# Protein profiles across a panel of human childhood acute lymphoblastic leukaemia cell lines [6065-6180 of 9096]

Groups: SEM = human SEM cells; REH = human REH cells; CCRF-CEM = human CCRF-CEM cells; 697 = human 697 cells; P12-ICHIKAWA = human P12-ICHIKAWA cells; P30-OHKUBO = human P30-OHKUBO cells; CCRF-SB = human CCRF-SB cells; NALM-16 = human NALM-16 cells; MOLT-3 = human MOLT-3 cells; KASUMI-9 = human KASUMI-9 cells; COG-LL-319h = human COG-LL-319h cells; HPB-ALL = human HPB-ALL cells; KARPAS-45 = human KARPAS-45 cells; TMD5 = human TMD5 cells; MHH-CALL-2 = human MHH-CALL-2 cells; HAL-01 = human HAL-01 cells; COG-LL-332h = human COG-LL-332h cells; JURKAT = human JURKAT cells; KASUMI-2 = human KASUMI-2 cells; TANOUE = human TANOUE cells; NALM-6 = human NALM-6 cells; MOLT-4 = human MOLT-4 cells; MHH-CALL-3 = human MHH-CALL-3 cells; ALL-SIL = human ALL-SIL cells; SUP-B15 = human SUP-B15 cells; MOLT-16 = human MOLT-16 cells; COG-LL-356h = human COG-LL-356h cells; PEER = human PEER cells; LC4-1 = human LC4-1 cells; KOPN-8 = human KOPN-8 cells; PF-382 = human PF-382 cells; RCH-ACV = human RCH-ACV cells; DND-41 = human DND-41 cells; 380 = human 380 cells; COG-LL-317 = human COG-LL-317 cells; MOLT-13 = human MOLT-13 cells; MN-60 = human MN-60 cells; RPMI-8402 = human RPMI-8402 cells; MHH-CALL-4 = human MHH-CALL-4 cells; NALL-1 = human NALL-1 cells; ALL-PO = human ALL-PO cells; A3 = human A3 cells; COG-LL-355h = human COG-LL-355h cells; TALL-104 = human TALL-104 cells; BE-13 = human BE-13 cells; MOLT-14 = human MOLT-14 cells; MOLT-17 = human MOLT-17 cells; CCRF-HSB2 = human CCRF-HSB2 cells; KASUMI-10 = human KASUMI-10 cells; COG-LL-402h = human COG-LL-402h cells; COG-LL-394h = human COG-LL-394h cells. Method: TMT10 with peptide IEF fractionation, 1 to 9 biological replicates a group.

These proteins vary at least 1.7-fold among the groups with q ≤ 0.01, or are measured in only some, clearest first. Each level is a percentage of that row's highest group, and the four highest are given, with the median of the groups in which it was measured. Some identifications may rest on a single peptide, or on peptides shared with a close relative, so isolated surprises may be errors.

Gene,Protein id,Protein name,Levels
KLRB1,Q12918,Killer cell lectin-like receptor subfamily B member 1,"TALL-104 (100), COG-LL-355h (11), ALL-PO (10), A3 (9), median of 8 (8)"
RLIM,Q9NVW2,E3 ubiquitin-protein ligase RLIM,"KASUMI-10 (100), MOLT-16 (82), JURKAT (81), PF-382 (79), median of 51 (67)"
GNB2,P62879,Guanine nucleotide-binding protein G(I)/G(S)/G(T) subunit beta-2,"TALL-104 (100), COG-LL-394h (86), COG-LL-355h (85), MHH-CALL-4 (66), median of 51 (53)"
TBC1D17,Q9HA65,TBC1 domain family member 17,"COG-LL-394h (100), TALL-104 (83), NALL-1 (73), COG-LL-355h (65), median of 51 (49)"
ZNF57,Q68EA5,Zinc finger protein 57,"697 (100), REH (80), NALM-6 (79), MHH-CALL-2 (76), median of 48 (52)"
CALCOCO1,Q9P1Z2,Calcium-binding and coiled-coil domain-containing protein 1,"DND-41 (100), COG-LL-317 (100), COG-LL-319h (98), COG-LL-355h (93), median of 51 (71)"
ALKBH1,Q13686,Nucleic acid dioxygenase ALKBH1,"TANOUE (100), MN-60 (82), NALM-16 (73), A3 (64), median of 51 (53)"
CWF19L2,Q2TBE0,CWF19-like protein 2,"DND-41 (100), SEM (88), HPB-ALL (77), ALL-PO (77), median of 51 (65)"
METTL1,Q9UBP6,tRNA (guanine-N(7)-)-methyltransferase,"MN-60 (100), MHH-CALL-2 (75), ALL-PO (75), RPMI-8402 (71), median of 51 (57)"
SMG7,ENSP00000356507.3,SMG7 nonsense mediated mRNA decay factor,"TANOUE (100), MN-60 (97), JURKAT (93), ALL-PO (89), median of 51 (73)"
DOP1A,Q5JWR5,Protein DOP1A,"COG-LL-402h (100), KASUMI-9 (94), COG-LL-394h (91), COG-LL-319h (91), median of 51 (73)"
RACGAP1,Q9H0H5,Rac GTPase-activating protein 1,"HPB-ALL (100), KARPAS-45 (88), NALL-1 (85), MHH-CALL-3 (82), median of 51 (64)"
EMC9,ENSP00000454016.1,ER membrane protein complex subunit 9,"A3 (100), HPB-ALL (82), JURKAT (82), MOLT-17 (73), median of 51 (43)"
HDDC3,Q8N4P3,"Guanosine-3',5'-bis(diphosphate) 3'-pyrophosphohydrolase MESH1","TALL-104 (100), ALL-PO (95), MHH-CALL-2 (83), COG-LL-356h (70), median of 51 (54)"
SMS,P52788,Spermine synthase,"ALL-PO (100), NALM-16 (98), TANOUE (93), NALL-1 (87), median of 51 (67)"
POTEJ,P0CG39,POTE ankyrin domain family member J,"TALL-104 (100), CCRF-SB (85), COG-LL-356h (84), PEER (65), median of 51 (42)"
CHD3,ENSP00000395252.1,chromodomain helicase DNA binding protein 3,"MHH-CALL-3 (100), 697 (93), KASUMI-2 (85), JURKAT (80), median of 51 (51)"
VPS33B,Q9H267,Vacuolar protein sorting-associated protein 33B,"TALL-104 (100), COG-LL-356h (99), CCRF-SB (99), MOLT-13 (96), median of 51 (68)"
ATAD5,Q96QE3,ATPase family AAA domain-containing protein 5,"MOLT-3 (100), PF-382 (85), P12-ICHIKAWA (81), HPB-ALL (81), median of 51 (64)"
TLE4,ENSP00000415423.2,"TLE family member 4, transcriptional corepressor","RCH-ACV (100), MHH-CALL-3 (92), SUP-B15 (77), KASUMI-2 (75), median of 23 (24)"
PRC1,O43663,Protein regulator of cytokinesis 1,"LC4-1 (100), MHH-CALL-3 (92), HPB-ALL (90), A3 (89), median of 51 (60)"
ST3GAL6,Q9Y274,"Type 2 lactosamine alpha-2,3-sialyltransferase","KARPAS-45 (100), COG-LL-355h (83), CCRF-SB (77), A3 (34), median of 22 (18)"
USP5,P45974,Ubiquitin carboxyl-terminal hydrolase 5,"BE-13 (100), COG-LL-394h (98), COG-LL-355h (96), MN-60 (87), median of 51 (76)"
ZBTB44,ENSP00000436187.2,zinc finger and BTB domain containing 44,"ALL-SIL (100), P12-ICHIKAWA (92), BE-13 (88), MOLT-14 (86), median of 51 (58)"
DDI2,Q5TDH0,Protein DDI1 homolog 2,"ALL-PO (100), MN-60 (96), JURKAT (88), NALM-6 (79), median of 51 (66)"
MAD2L2,Q9UI95,Mitotic spindle assembly checkpoint protein MAD2B,"MHH-CALL-3 (100), COG-LL-319h (95), 380 (89), 697 (86), median of 51 (65)"
MRPL45,Q9BRJ2,Large ribosomal subunit protein mL45,"MN-60 (100), KASUMI-10 (90), MOLT-14 (88), TANOUE (86), median of 51 (66)"
ACOT8,O14734,Acyl-coenzyme A thioesterase 8,"NALM-16 (100), DND-41 (98), CCRF-CEM (98), PF-382 (91), median of 51 (72)"
CDKN2AIP,Q9NXV6,CDKN2A-interacting protein,"RPMI-8402 (100), MOLT-13 (94), COG-LL-394h (91), KASUMI-9 (91), median of 51 (72)"
NCAPD2,Q15021,Condensin complex subunit 1,"MOLT-17 (100), PF-382 (99), SEM (97), KOPN-8 (97), median of 51 (79)"
NF2,P35240,Merlin,"TALL-104 (100), ALL-PO (81), MOLT-16 (75), TMD5 (70), median of 51 (56)"
SNRNP48,Q6IEG0,U11/U12 small nuclear ribonucleoprotein 48 kDa protein,"TANOUE (100), MHH-CALL-2 (93), P30-OHKUBO (92), A3 (91), median of 51 (79)"
CTU2,Q2VPK5,Cytoplasmic tRNA 2-thiolation protein 2,"KARPAS-45 (100), MOLT-4 (88), MOLT-3 (88), HPB-ALL (88), median of 51 (66)"
CASP9,P55211,Caspase-9,"KASUMI-10 (100), MN-60 (88), TALL-104 (82), KASUMI-9 (76), median of 51 (55)"
TBC1D7,Q9P0N9,TBC1 domain family member 7,"SUP-B15 (100), NALM-16 (88), A3 (83), JURKAT (79), median of 51 (52)"
CHPF,Q8IZ52,Chondroitin sulfate synthase 2,"P12-ICHIKAWA (100), MOLT-16 (82), KOPN-8 (79), BE-13 (78), median of 47 (33)"
DFFA,O00273,DNA fragmentation factor subunit alpha,"MN-60 (100), COG-LL-394h (100), BE-13 (92), RPMI-8402 (91), median of 51 (72)"
ADSL,P30566,Adenylosuccinate lyase,"TANOUE (100), CCRF-HSB2 (99), PEER (84), ALL-PO (84), median of 51 (66)"
RWDD4,ENSP00000332177.9,RWD domain containing 4,"MN-60 (100), MOLT-4 (99), PEER (94), KARPAS-45 (88), median of 51 (71)"
C16orf58,ENSP00000456775.1,chromosome 16 open reading frame 58,"KOPN-8 (100), TANOUE (100), SUP-B15 (96), COG-LL-355h (92), median of 51 (72)"
POLR1H,Q9P1U0,DNA-directed RNA polymerase I subunit RPA12,"MN-60 (100), ALL-PO (100), COG-LL-319h (88), HAL-01 (85), median of 51 (61)"
UBE2Q1,Q7Z7E8,Ubiquitin-conjugating enzyme E2 Q1,"TANOUE (100), ALL-PO (89), MN-60 (86), NALL-1 (85), median of 51 (68)"
POC1A,Q8NBT0,POC1 centriolar protein homolog A,"A3 (100), MOLT-17 (84), JURKAT (76), CCRF-CEM (73), median of 51 (50)"
ABCE1,P61221,ATP-binding cassette sub-family E member 1,"ALL-PO (100), TANOUE (93), MOLT-4 (91), JURKAT (89), median of 51 (65)"
BRCA1,P38398,Breast cancer type 1 susceptibility protein,"KOPN-8 (100), SEM (90), COG-LL-319h (89), 380 (89), median of 51 (69)"
FBXW2,Q9UKT8,F-box/WD repeat-containing protein 2,"TALL-104 (100), MOLT-13 (85), COG-LL-394h (71), ALL-SIL (69), median of 51 (55)"
AP5B1,Q2VPB7,AP-5 complex subunit beta-1,"NALM-16 (100), CCRF-SB (85), TALL-104 (78), COG-LL-356h (77), median of 51 (56)"
VRK3,Q8IV63,Serine/threonine-protein kinase VRK3,"P12-ICHIKAWA (100), HPB-ALL (82), MOLT-14 (78), MOLT-13 (78), median of 51 (56)"
DRAXIN,Q8NBI3,Draxin,"697 (100), RCH-ACV (76), CCRF-HSB2 (72), KOPN-8 (42), median of 35 (15)"
RAD51AP1,Q96B01,RAD51-associated protein 1,"COG-LL-394h (100), RPMI-8402 (74), HPB-ALL (73), SEM (69), median of 51 (54)"
CAPZA2,P47755,F-actin-capping protein subunit alpha-2,"TALL-104 (100), COG-LL-394h (99), KASUMI-2 (94), PEER (93), median of 51 (69)"
MSL2,Q9HCI7,E3 ubiquitin-protein ligase MSL2,"ALL-SIL (100), MOLT-3 (92), MOLT-4 (84), KARPAS-45 (82), median of 51 (66)"
BLOC1S1,P78537,Biogenesis of lysosome-related organelles complex 1 subunit 1,"TALL-104 (100), COG-LL-355h (90), COG-LL-394h (88), MN-60 (78), median of 51 (60)"
RNMT,O43148,mRNA cap guanine-N(7) methyltransferase,"MHH-CALL-2 (100), HPB-ALL (78), P12-ICHIKAWA (75), COG-LL-402h (74), median of 51 (56)"
FIG4,Q92562,Polyphosphoinositide phosphatase,"MN-60 (100), COG-LL-355h (99), COG-LL-394h (96), TALL-104 (90), median of 51 (73)"
ADH5,P11766,Alcohol dehydrogenase class-3,"ALL-SIL (100), BE-13 (91), HPB-ALL (88), RPMI-8402 (83), median of 51 (63)"
ZMIZ2,Q8NF64,Zinc finger MIZ domain-containing protein 2,"TANOUE (100), MN-60 (97), P30-OHKUBO (83), LC4-1 (83), median of 51 (60)"
CCDC9B,ENSP00000453969.1,coiled-coil domain containing 9B,"SUP-B15 (100), TMD5 (88), BE-13 (48), KOPN-8 (44), median of 36 (20)"
FAM234A,Q9H0X4,Protein FAM234A,"MHH-CALL-4 (100), TALL-104 (97), P12-ICHIKAWA (90), KARPAS-45 (85), median of 51 (61)"
RPAP2,Q8IXW5,Putative RNA polymerase II subunit B1 CTD phosphatase RPAP2,"HPB-ALL (100), NALL-1 (93), RPMI-8402 (90), P12-ICHIKAWA (86), median of 51 (65)"
CYP4F22,Q6NT55,Ultra-long-chain fatty acid omega-hydroxylase,"CCRF-HSB2 (100), TALL-104 (56), A3 (30), KARPAS-45 (17), median of 16 (9)"
UBE4A,Q14139,Ubiquitin conjugation factor E4 A,"TANOUE (100), JURKAT (95), MN-60 (89), BE-13 (88), median of 51 (68)"
MRPL15,Q9P015,Large ribosomal subunit protein uL15m,"MN-60 (100), ALL-PO (86), 697 (85), COG-LL-356h (85), median of 51 (66)"
ZNF407,Q9C0G0,Zinc finger protein 407,"NALM-16 (100), MHH-CALL-2 (96), MHH-CALL-3 (95), COG-LL-394h (92), median of 51 (77)"
UBA1,P22314,Ubiquitin-like modifier-activating enzyme 1,"TANOUE (100), KASUMI-10 (84), SUP-B15 (81), ALL-PO (75), median of 51 (63)"
HEATR1,Q9H583,HEAT repeat-containing protein 1,"MN-60 (100), 697 (89), ALL-PO (88), TANOUE (85), median of 51 (68)"
ACPP,ENSP00000418366.1,"acid phosphatase, prostate","HPB-ALL (100), MN-60 (61), CCRF-SB (20), COG-LL-355h (18), median of 15 (13)"
PDPR,Q8NCN5,"Pyruvate dehydrogenase phosphatase regulatory subunit, mitochondrial","KASUMI-10 (100), TALL-104 (93), MOLT-13 (92), PEER (89), median of 51 (68)"
CINP,Q9BW66,Cyclin-dependent kinase 2-interacting protein,"JURKAT (100), KARPAS-45 (83), MOLT-4 (78), NALM-6 (77), median of 51 (58)"
NR4A1,P22736,Nuclear receptor subfamily 4immunitygroup A member 1,"KASUMI-9 (100), TMD5 (79), HPB-ALL (49), NALM-16 (33), median of 29 (19)"
TOR1A,O14656,Torsin-1A,"COG-LL-332h (100), TALL-104 (99), CCRF-HSB2 (97), COG-LL-317 (89), median of 51 (63)"
TOLLIP,Q9H0E2,Toll-interacting protein,"COG-LL-355h (100), KASUMI-10 (99), TALL-104 (94), CCRF-SB (94), median of 51 (65)"
TICRR,Q7Z2Z1,Treslin,"697 (100), REH (94), MOLT-14 (93), MOLT-17 (91), median of 51 (57)"
ZFP90,Q8TF47,Zinc finger protein 90 homolog,"REH (100), RPMI-8402 (93), 697 (89), NALL-1 (84), median of 51 (62)"
HYCC2,Q8IXS8,Hyccin 2,"CCRF-HSB2 (100), MOLT-4 (86), COG-LL-317 (86), MHH-CALL-3 (85), median of 51 (68)"
NDUFA10,O95299,"NADH dehydrogenase [ubiquinone] 1 alpha subcomplex subunit 10, mitochondrial","MHH-CALL-4 (100), MOLT-13 (99), COG-LL-355h (96), TALL-104 (92), median of 51 (68)"
TDP1,Q9NUW8,Tyrosyl-DNA phosphodiesterase 1,"NALM-16 (100), MOLT-14 (97), COG-LL-317 (94), COG-LL-319h (93), median of 51 (76)"
PPP1R3D,O95685,Protein phosphatase 1 regulatory subunit 3D,"COG-LL-402h (100), KASUMI-10 (98), TALL-104 (95), 380 (95), median of 51 (66)"
GAS2L3,ENSP00000442406.1,growth arrest specific 2 like 3,"MHH-CALL-2 (100), SEM (96), CCRF-SB (67), KOPN-8 (66), median of 42 (35)"
COG6,Q9Y2V7,Conserved oligomeric Golgi complex subunit 6,"TANOUE (100), ALL-PO (86), HPB-ALL (84), MN-60 (83), median of 51 (69)"
PPP1R16A,Q96I34,Protein phosphatase 1 regulatory subunit 16A,"SUP-B15 (100), MHH-CALL-3 (81), KASUMI-2 (77), ALL-PO (71), median of 51 (48)"
VPS51,Q9UID3,Vacuolar protein sorting-associated protein 51 homolog,"TALL-104 (100), PEER (93), JURKAT (92), A3 (92), median of 51 (78)"
TBC1D32,Q96NH3,Protein broad-minded,"A3 (100), MOLT-3 (83), KARPAS-45 (73), P12-ICHIKAWA (65), median of 50 (35)"
PKDCC,Q504Y2,Extracellular tyrosine-protein kinase PKDCC,"RCH-ACV (100), KOPN-8 (25), KASUMI-10 (23), MHH-CALL-2 (22), median of 13 (14)"
NBDY,A0A0U1RRE5,Negative regulator of P-body association,"DND-41 (100), NALM-16 (100), COG-LL-332h (100), RPMI-8402 (89), median of 51 (68)"
CPT2,P23786,"Carnitine O-palmitoyltransferase 2, mitochondrial","COG-LL-356h (100), MN-60 (94), TMD5 (87), ALL-PO (86), median of 51 (59)"
ING2,Q9H160,Inhibitor of growth protein 2,"BE-13 (100), PEER (94), CCRF-CEM (92), RPMI-8402 (88), median of 51 (65)"
MOB3C,Q70IA8,MOB kinase activator 3C,"TALL-104 (100), COG-LL-394h (91), 380 (71), MHH-CALL-4 (67), median of 47 (39)"
DCAF1,Q9Y4B6,DDB1- and CUL4-associated factor 1,"P12-ICHIKAWA (100), RPMI-8402 (95), COG-LL-356h (91), CCRF-SB (91), median of 51 (76)"
SAAL1,Q96ER3,Protein SAAL1,"REH (100), PEER (98), BE-13 (96), A3 (94), median of 51 (58)"
PIKFYVE,Q9Y2I7,1-phosphatidylinositol 3-phosphate 5-kinase,"BE-13 (100), MOLT-14 (83), CCRF-CEM (82), COG-LL-355h (82), median of 51 (65)"
KNOP1,Q1ED39,Lysine-rich nucleolar protein 1,"NALL-1 (100), NALM-6 (96), ALL-PO (95), REH (95), median of 51 (73)"
C19orf44,ENSP00000472436.1,chromosome 19 open reading frame 44,"MN-60 (100), COG-LL-319h (64), MOLT-14 (63), NALM-16 (60), median of 51 (47)"
SAR1B,Q9Y6B6,Small COPII coat GTPase SAR1B,"BE-13 (100), CCRF-SB (96), TANOUE (95), KARPAS-45 (92), median of 51 (68)"
MRRF,Q96E11,"Ribosome-recycling factor, mitochondrial","COG-LL-356h (100), CCRF-SB (97), NALM-6 (95), MN-60 (93), median of 51 (72)"
RGPD3,ENSP00000303659.8,RANBP2 like and GRIP domain containing 3,"HPB-ALL (100), ALL-SIL (43), TMD5 (18), RPMI-8402 (17), median of 20 (13)"
UNC13D,ENSP00000467653.1,unc-13 homolog D,"MOLT-13 (100), TALL-104 (76), NALM-16 (64), MOLT-14 (56), median of 47 (26)"
FOSB,P53539,Protein FosB,"LC4-1 (100), KOPN-8 (67), TMD5 (62), KASUMI-9 (33), median of 27 (21)"
TRIM66,ENSP00000384876.2,tripartite motif containing 66,"SUP-B15 (100), JURKAT (21), LC4-1 (17), MOLT-4 (16), median of 16 (10)"
ABCF2,Q9UG63,ATP-binding cassette sub-family F member 2,"MOLT-4 (100), TANOUE (84), MOLT-3 (82), SEM (76), median of 51 (57)"
RNF126,ENSP00000464945.2,ring finger protein 126,"TANOUE (100), ALL-PO (98), JURKAT (97), A3 (92), median of 51 (67)"
ZNF507,Q8TCN5,Zinc finger protein 507,"697 (100), HPB-ALL (95), NALL-1 (91), DND-41 (91), median of 51 (73)"
EFNB3,Q15768,Ephrin-B3,"697 (100), A3 (86), COG-LL-355h (70), KARPAS-45 (39), median of 28 (21)"
DNAJC11,Q9NVH1,DnaJ homolog subfamily C member 11,"ALL-PO (100), MN-60 (88), JURKAT (78), SUP-B15 (76), median of 51 (66)"
NAT14,Q8WUY8,Probable N-acetyltransferase 14,"KARPAS-45 (100), P12-ICHIKAWA (92), MOLT-14 (79), COG-LL-317 (79), median of 51 (56)"
KLHL3,Q9UH77,Kelch-like protein 3,"CCRF-SB (100), MOLT-3 (91), MOLT-16 (90), PF-382 (83), median of 39 (52)"
PPP1R9A,Q9ULJ8,Neurabin-1,"TMD5 (100), MOLT-13 (84), 380 (76), COG-LL-317 (31), median of 13 (24)"
MOB3B,Q86TA1,MOB kinase activator 3B,"MHH-CALL-4 (100), COG-LL-355h (76), KASUMI-10 (75), REH (70), median of 38 (32)"
ARL6IP4,ENSP00000396365.2,ADP ribosylation factor like GTPase 6 interacting protein 4,"TANOUE (100), RPMI-8402 (89), DND-41 (85), MOLT-17 (85), median of 50 (55)"
FBLN1,P23142,Fibulin-1,"COG-LL-355h (100), KASUMI-10 (95), TALL-104 (94), ALL-PO (89), median of 51 (40)"
LRRC20,Q8TCA0,Leucine-rich repeat-containing protein 20,"KARPAS-45 (100), DND-41 (93), LC4-1 (92), PF-382 (91), median of 51 (67)"
H2AX,P16104,Histone H2AX,"HPB-ALL (100), MHH-CALL-3 (89), DND-41 (84), RPMI-8402 (84), median of 51 (58)"
HMOX1,P09601,Heme oxygenase 1,"CCRF-SB (100), COG-LL-394h (67), COG-LL-356h (57), MN-60 (54), median of 51 (21)"
ZYG11B,Q9C0D3,Protein zyg-11 homolog B,"COG-LL-394h (100), RCH-ACV (98), 697 (95), TANOUE (92), median of 51 (69)"
MAN1B1,Q9UKM7,"Endoplasmic reticulum mannosyl-oligosaccharide 1,2-alpha-mannosidase","TALL-104 (100), ALL-PO (82), A3 (79), ALL-SIL (74), median of 51 (60)"
SKA1,Q96BD8,SKA complex subunit 1,"HPB-ALL (100), MOLT-17 (94), JURKAT (92), NALL-1 (92), median of 51 (65)"